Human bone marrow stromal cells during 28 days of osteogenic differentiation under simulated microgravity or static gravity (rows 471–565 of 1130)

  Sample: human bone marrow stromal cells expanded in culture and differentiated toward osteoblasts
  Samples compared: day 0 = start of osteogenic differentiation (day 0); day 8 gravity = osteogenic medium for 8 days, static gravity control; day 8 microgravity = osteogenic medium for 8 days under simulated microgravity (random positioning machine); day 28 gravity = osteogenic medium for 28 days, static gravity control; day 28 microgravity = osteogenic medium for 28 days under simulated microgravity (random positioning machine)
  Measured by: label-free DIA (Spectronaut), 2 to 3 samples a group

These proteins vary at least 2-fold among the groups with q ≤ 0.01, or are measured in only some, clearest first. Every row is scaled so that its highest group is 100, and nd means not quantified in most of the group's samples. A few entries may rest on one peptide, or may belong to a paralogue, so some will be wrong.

  DAG1 (Dystroglycan 1)	day 0 = 27, day 8 gravity = 77, day 8 microgravity = 80, day 28 gravity = 100, day 28 microgravity = 97
  FDFT1 (Squalene synthase)	day 0 = 100, day 8 gravity = 64, day 8 microgravity = 54, day 28 gravity = 27, day 28 microgravity = 19
  CPD (Carboxypeptidase D)	day 0 = 100, day 8 gravity = 39, day 8 microgravity = 24, day 28 gravity = 35, day 28 microgravity = 36
  CDH13 (Cadherin-13)	day 0 = 23, day 8 gravity = 100, day 8 microgravity = 71, day 28 gravity = 31, day 28 microgravity = 63
  SRPX (Sushi repeat-containing protein SRPX)	day 0 = nd, day 8 gravity = 28, day 8 microgravity = 15, day 28 gravity = 100, day 28 microgravity = 56
  CYP51A1 (Lanosterol 14-alpha demethylase)	day 0 = 93, day 8 gravity = 21, day 8 microgravity = 100, day 28 gravity = 66, day 28 microgravity = 91
  PTPRG (Receptor-type tyrosine-protein phosphatase gamma)	day 0 = 27, day 8 gravity = 80, day 8 microgravity = 61, day 28 gravity = 100, day 28 microgravity = 77
  TBL3 (Transducin beta-like protein 3)	day 0 = 100, day 8 gravity = 39, day 8 microgravity = 32, day 28 gravity = 31, day 28 microgravity = 20
  OSTC (Oligosaccharyltransferase complex subunit OSTC)	day 0 = 42, day 8 gravity = 79, day 8 microgravity = 24, day 28 gravity = 100, day 28 microgravity = 59
  DYNLT3 (Dynein light chain Tctex-type 3)	day 0 = 19, day 8 gravity = 100, day 8 microgravity = nd, day 28 gravity = 82, day 28 microgravity = nd
  PRPF8 (Pre-mRNA-processing-splicing factor 8)	day 0 = 100, day 8 gravity = 38, day 8 microgravity = 27, day 28 gravity = 50, day 28 microgravity = 50
  GLB1 (Beta-galactosidase)	day 0 = 30, day 8 gravity = 53, day 8 microgravity = 54, day 28 gravity = 100, day 28 microgravity = 89
  SUPT16H (FACT complex subunit SPT16)	day 0 = 100, day 8 gravity = 22, day 8 microgravity = 19, day 28 gravity = 30, day 28 microgravity = 33
  PKD2 (Polycystin-2)	day 0 = 100, day 8 gravity = 61, day 8 microgravity = 17, day 28 gravity = 95, day 28 microgravity = 54
  SPATA20 (Spermatogenesis-associated protein 20)	day 0 = 42, day 8 gravity = 29, day 8 microgravity = 66, day 28 gravity = 87, day 28 microgravity = 100
  FLNB (Filamin-B)	day 0 = 58, day 8 gravity = 96, day 8 microgravity = 35, day 28 gravity = 89, day 28 microgravity = 100
  PDP1 ([Pyruvate dehydrogenase [acetyl-transferring]]-phosphatase 1, mitochondrial)	day 0 = 28, day 8 gravity = 59, day 8 microgravity = 72, day 28 gravity = 85, day 28 microgravity = 100
  AKT1S1 (Proline-rich AKT1 substrate 1)	day 0 = 100, day 8 gravity = 16, day 8 microgravity = 30, day 28 gravity = 21, day 28 microgravity = 29
  ABHD4 ((Lyso)-N-acylphosphatidylethanolamine lipase)	day 0 = 30, day 8 gravity = 95, day 8 microgravity = 73, day 28 gravity = 93, day 28 microgravity = 100
  CREG1 (Protein CREG1)	day 0 = 53, day 8 gravity = 24, day 8 microgravity = 18, day 28 gravity = 100, day 28 microgravity = 57
  TUBB2B (Tubulin beta-2B chain)	day 0 = 23, day 8 gravity = 100, day 8 microgravity = 89, day 28 gravity = 67, day 28 microgravity = 41
  PC (Pyruvate carboxylase, mitochondrial)	day 0 = 32, day 8 gravity = 56, day 8 microgravity = 51, day 28 gravity = 100, day 28 microgravity = 88
  ALDH1L2 (Mitochondrial 10-formyltetrahydrofolate dehydrogenase)	day 0 = 37, day 8 gravity = 87, day 8 microgravity = 68, day 28 gravity = 100, day 28 microgravity = 90
  GPR180 (Integral membrane protein GPR180)	day 0 = 100, day 8 gravity = 24, day 8 microgravity = nd, day 28 gravity = 43, day 28 microgravity = 22
  RFC4 (Replication factor C subunit 4)	day 0 = 100, day 8 gravity = 36, day 8 microgravity = nd, day 28 gravity = 18, day 28 microgravity = 66
  AK3 (GTP:AMP phosphotransferase AK3, mitochondrial)	day 0 = 26, day 8 gravity = 100, day 8 microgravity = 70, day 28 gravity = 92, day 28 microgravity = 92
  RRP9 (U3 small nucleolar RNA-interacting protein 2)	day 0 = 100, day 8 gravity = 55, day 8 microgravity = 83, day 28 gravity = 18, day 28 microgravity = 29
  TNS3 (Tensin-3)	day 0 = 31, day 8 gravity = 83, day 8 microgravity = 57, day 28 gravity = 100, day 28 microgravity = 89
  PLCD1 (1-phosphatidylinositol 4,5-bisphosphate phosphodiesterase delta-1)	day 0 = 35, day 8 gravity = 55, day 8 microgravity = 59, day 28 gravity = 100, day 28 microgravity = 96
  NES (Nestin)	day 0 = 100, day 8 gravity = 33, day 8 microgravity = nd, day 28 gravity = 29, day 28 microgravity = 21
  TIMP3 (Metalloproteinase inhibitor 3)	day 0 = 36, day 8 gravity = 100, day 8 microgravity = 86, day 28 gravity = 31, day 28 microgravity = 57
  ROR2 (Tyrosine-protein kinase transmembrane receptor ROR2)	day 0 = 45, day 8 gravity = 16, day 8 microgravity = nd, day 28 gravity = 100, day 28 microgravity = 60
  CRLF1 (Cytokine receptor-like factor 1)	day 0 = 28, day 8 gravity = 34, day 8 microgravity = 30, day 28 gravity = 100, day 28 microgravity = 99
  NHLRC3 (NHL repeat-containing protein 3)	day 0 = 35, day 8 gravity = 49, day 8 microgravity = 51, day 28 gravity = 100, day 28 microgravity = 100
  APBB1IP (Amyloid beta A4 precursor protein-binding family B member 1-interacting protein)	day 0 = 29, day 8 gravity = 58, day 8 microgravity = 50, day 28 gravity = 86, day 28 microgravity = 100
  AQR (RNA helicase aquarius)	day 0 = 100, day 8 gravity = 27, day 8 microgravity = 24, day 28 gravity = 15, day 28 microgravity = 22
  SSH3 (Protein phosphatase Slingshot homolog 3)	day 0 = 33, day 8 gravity = 61, day 8 microgravity = 67, day 28 gravity = 78, day 28 microgravity = 100
  DNAJC9 (DnaJ homolog subfamily C member 9)	day 0 = 100, day 8 gravity = nd, day 8 microgravity = 22, day 28 gravity = nd, day 28 microgravity = nd
  PPL (Periplakin)	day 0 = 34, day 8 gravity = 18, day 8 microgravity = nd, day 28 gravity = 71, day 28 microgravity = 100
  GPAA1 (GPI-anchor transamidase component GPAA1)	day 0 = 100, day 8 gravity = nd, day 8 microgravity = nd, day 28 gravity = 18, day 28 microgravity = nd
  DSTN (Destrin)	day 0 = 27, day 8 gravity = 50, day 8 microgravity = 68, day 28 gravity = 86, day 28 microgravity = 100
  EPB41L1 (Band 4.1-like protein 1)	day 0 = 38, day 8 gravity = 64, day 8 microgravity = 82, day 28 gravity = 100, day 28 microgravity = 96
  P3H4 (Endoplasmic reticulum protein SC65)	day 0 = 100, day 8 gravity = 44, day 8 microgravity = 53, day 28 gravity = 33, day 28 microgravity = 43
  PTER (N-acetyltaurine hydrolase)	day 0 = 33, day 8 gravity = 92, day 8 microgravity = 100, day 28 gravity = 74, day 28 microgravity = 92
  SMCHD1 (Structural maintenance of chromosomes flexible hinge domain-containing protein 1)	day 0 = 100, day 8 gravity = 35, day 8 microgravity = 30, day 28 gravity = 59, day 28 microgravity = 84
  STON1 (Stonin-1)	day 0 = 31, day 8 gravity = 90, day 8 microgravity = 63, day 28 gravity = 100, day 28 microgravity = 96
  GJA1 (Gap junction alpha-1 protein)	day 0 = 100, day 8 gravity = 15, day 8 microgravity = 25, day 28 gravity = 29, day 28 microgravity = 16
  SERPINF1 (Pigment epithelium-derived factor)	day 0 = 15, day 8 gravity = 88, day 8 microgravity = 77, day 28 gravity = 32, day 28 microgravity = 100
  CYP27A1 (Sterol 26-hydroxylase, mitochondrial)	day 0 = 24, day 8 gravity = 58, day 8 microgravity = 58, day 28 gravity = 100, day 28 microgravity = 71
  PPP3CC (Serine/threonine-protein phosphatase 2B catalytic subunit gamma isoform)	day 0 = 31, day 8 gravity = 54, day 8 microgravity = 100, day 28 gravity = 35, day 28 microgravity = 51
  UBTF (Nucleolar transcription factor 1)	day 0 = 100, day 8 gravity = nd, day 8 microgravity = nd, day 28 gravity = 25, day 28 microgravity = nd
  PSIP1 (PC4 and SFRS1-interacting protein)	day 0 = 100, day 8 gravity = 24, day 8 microgravity = 35, day 28 gravity = 29, day 28 microgravity = 24
  FHL1 (Four and a half LIM domains protein 1)	day 0 = 32, day 8 gravity = 100, day 8 microgravity = 75, day 28 gravity = 98, day 28 microgravity = 95
  CDK1 (Cyclin-dependent kinase 1)	day 0 = 100, day 8 gravity = 21, day 8 microgravity = nd, day 28 gravity = 22, day 28 microgravity = 32
  VIRMA (Protein virilizer homolog)	day 0 = 100, day 8 gravity = 17, day 8 microgravity = nd, day 28 gravity = 98, day 28 microgravity = 57
  CTSL (Procathepsin L)	day 0 = 100, day 8 gravity = 29, day 8 microgravity = 22, day 28 gravity = 38, day 28 microgravity = 28
  AKAP12 (A-kinase anchor protein 12)	day 0 = 100, day 8 gravity = 63, day 8 microgravity = 19, day 28 gravity = 97, day 28 microgravity = 90
  NUFIP2 (FMR1-interacting protein NUFIP2)	day 0 = 36, day 8 gravity = 97, day 8 microgravity = 100, day 28 gravity = 83, day 28 microgravity = 73
  ABHD5 (1-acylglycerol-3-phosphate O-acyltransferase ABHD5)	day 0 = 71, day 8 gravity = 20, day 8 microgravity = 21, day 28 gravity = 100, day 28 microgravity = 66
  ITGA10 (Integrin alpha-10)	day 0 = 37, day 8 gravity = 50, day 8 microgravity = 31, day 28 gravity = 98, day 28 microgravity = 100
  NCAPD2 (Condensin complex subunit 1)	day 0 = 100, day 8 gravity = nd, day 8 microgravity = nd, day 28 gravity = nd, day 28 microgravity = 31
  SELENBP1 (Methanethiol oxidase)	day 0 = 54, day 8 gravity = 35, day 8 microgravity = 31, day 28 gravity = 100, day 28 microgravity = 87
  PLOD2 (Procollagen-lysine,2-oxoglutarate 5-dioxygenase 2)	day 0 = 100, day 8 gravity = 44, day 8 microgravity = 37, day 28 gravity = 54, day 28 microgravity = 43
  OGDH (2-oxoglutarate dehydrogenase complex component E1)	day 0 = 40, day 8 gravity = 83, day 8 microgravity = 80, day 28 gravity = 86, day 28 microgravity = 100
  PGM1 (Phosphoglucomutase-1)	day 0 = 29, day 8 gravity = 87, day 8 microgravity = 89, day 28 gravity = 74, day 28 microgravity = 100
  SEC62 (Translocation protein SEC62)	day 0 = 100, day 8 gravity = 36, day 8 microgravity = 26, day 28 gravity = 51, day 28 microgravity = 32
  HERPUD1 (Homocysteine-responsive endoplasmic reticulum-resident ubiquitin-like domain member 1 protein)	day 0 = 100, day 8 gravity = 49, day 8 microgravity = 70, day 28 gravity = 37, day 28 microgravity = 27
  STAT1 (Signal transducer and activator of transcription 1-alpha/beta)	day 0 = 81, day 8 gravity = 93, day 8 microgravity = 100, day 28 gravity = 50, day 28 microgravity = 35
  LEO1 (RNA polymerase-associated protein LEO1)	day 0 = 85, day 8 gravity = 100, day 8 microgravity = nd, day 28 gravity = 24, day 28 microgravity = nd
  APP (Amyloid-beta precursor protein)	day 0 = 100, day 8 gravity = 20, day 8 microgravity = 18, day 28 gravity = 39, day 28 microgravity = 40
  U2SURP (U2 snRNP-associated SURP motif-containing protein)	day 0 = 100, day 8 gravity = nd, day 8 microgravity = nd, day 28 gravity = 21, day 28 microgravity = 37
  NUP188 (Nucleoporin NUP188)	day 0 = 100, day 8 gravity = 32, day 8 microgravity = 25, day 28 gravity = 46, day 28 microgravity = 32
  SDC4 (Syndecan-4)	day 0 = 28, day 8 gravity = 100, day 8 microgravity = 68, day 28 gravity = 60, day 28 microgravity = 47
  PLXNB2 (Plexin-B2)	day 0 = 100, day 8 gravity = 56, day 8 microgravity = 33, day 28 gravity = 86, day 28 microgravity = 68
  SH3BGRL (Adapter SH3BGRL)	day 0 = 29, day 8 gravity = 54, day 8 microgravity = 70, day 28 gravity = 81, day 28 microgravity = 100
  BMP1 (Bone morphogenetic protein 1)	day 0 = 29, day 8 gravity = 99, day 8 microgravity = 100, day 28 gravity = 44, day 28 microgravity = 54
  SLC16A3 (Monocarboxylate transporter 4)	day 0 = 100, day 8 gravity = 76, day 8 microgravity = 30, day 28 gravity = 65, day 28 microgravity = 34
  CRELD2 (Protein disulfide isomerase CRELD2)	day 0 = 100, day 8 gravity = 51, day 8 microgravity = 38, day 28 gravity = 30, day 28 microgravity = 22
  TINAGL1 (Tubulointerstitial nephritis antigen-like)	day 0 = nd, day 8 gravity = 55, day 8 microgravity = 33, day 28 gravity = 92, day 28 microgravity = 100
  PTK7 (Inactive tyrosine-protein kinase 7)	day 0 = 70, day 8 gravity = 46, day 8 microgravity = 32, day 28 gravity = 60, day 28 microgravity = 100
  SLC25A12 (Electrogenic aspartate/glutamate antiporter SLC25A12, mitochondrial)	day 0 = 36, day 8 gravity = 54, day 8 microgravity = 76, day 28 gravity = 89, day 28 microgravity = 100
  HERC1 (Probable E3 ubiquitin-protein ligase HERC1)	day 0 = 100, day 8 gravity = 24, day 8 microgravity = nd, day 28 gravity = 60, day 28 microgravity = 58
  EPS8L2 (Epidermal growth factor receptor kinase substrate 8-like protein 2)	day 0 = 31, day 8 gravity = 62, day 8 microgravity = 100, day 28 gravity = 53, day 28 microgravity = 83
  TNS2 (Tensin-2)	day 0 = 28, day 8 gravity = 40, day 8 microgravity = 31, day 28 gravity = 100, day 28 microgravity = 85
  ZC3HAV1L (Zinc finger CCCH-type antiviral protein 1-like)	day 0 = 24, day 8 gravity = 73, day 8 microgravity = 55, day 28 gravity = 100, day 28 microgravity = 86
  PGM2L1 (Glucose 1,6-bisphosphate synthase)	day 0 = 32, day 8 gravity = 72, day 8 microgravity = 100, day 28 gravity = 72, day 28 microgravity = 100
  MTOR (Serine/threonine-protein kinase mTOR)	day 0 = 100, day 8 gravity = 62, day 8 microgravity = 30, day 28 gravity = 90, day 28 microgravity = 83
  ITM2B (Integral membrane protein 2B)	day 0 = 100, day 8 gravity = 57, day 8 microgravity = 22, day 28 gravity = 49, day 28 microgravity = 38
  SLC25A13 (Electrogenic aspartate/glutamate antiporter SLC25A13, mitochondrial)	day 0 = 38, day 8 gravity = 57, day 8 microgravity = 71, day 28 gravity = 78, day 28 microgravity = 100
  GSTM2 (Glutathione S-transferase Mu 2)	day 0 = 34, day 8 gravity = 87, day 8 microgravity = 86, day 28 gravity = 100, day 28 microgravity = 86
  ACTG1 (Actin, cytoplasmic 2)	day 0 = 39, day 8 gravity = 94, day 8 microgravity = 100, day 28 gravity = 72, day 28 microgravity = 97
  THADA (tRNA (32-2'-O)-methyltransferase regulator THADA)	day 0 = 100, day 8 gravity = 37, day 8 microgravity = 21, day 28 gravity = 59, day 28 microgravity = 64
  DAD1 (Dolichyl-diphosphooligosaccharide--protein glycosyltransferase subunit DAD1)	day 0 = 51, day 8 gravity = 76, day 8 microgravity = 32, day 28 gravity = 100, day 28 microgravity = 69
  MGAT2 (Alpha-1,6-mannosyl-glycoprotein 2-beta-N-acetylglucosaminyltransferase)	day 0 = 100, day 8 gravity = 57, day 8 microgravity = 54, day 28 gravity = 42, day 28 microgravity = 35
  GPX1 (Glutathione peroxidase 1)	day 0 = 26, day 8 gravity = 42, day 8 microgravity = 32, day 28 gravity = 100, day 28 microgravity = 63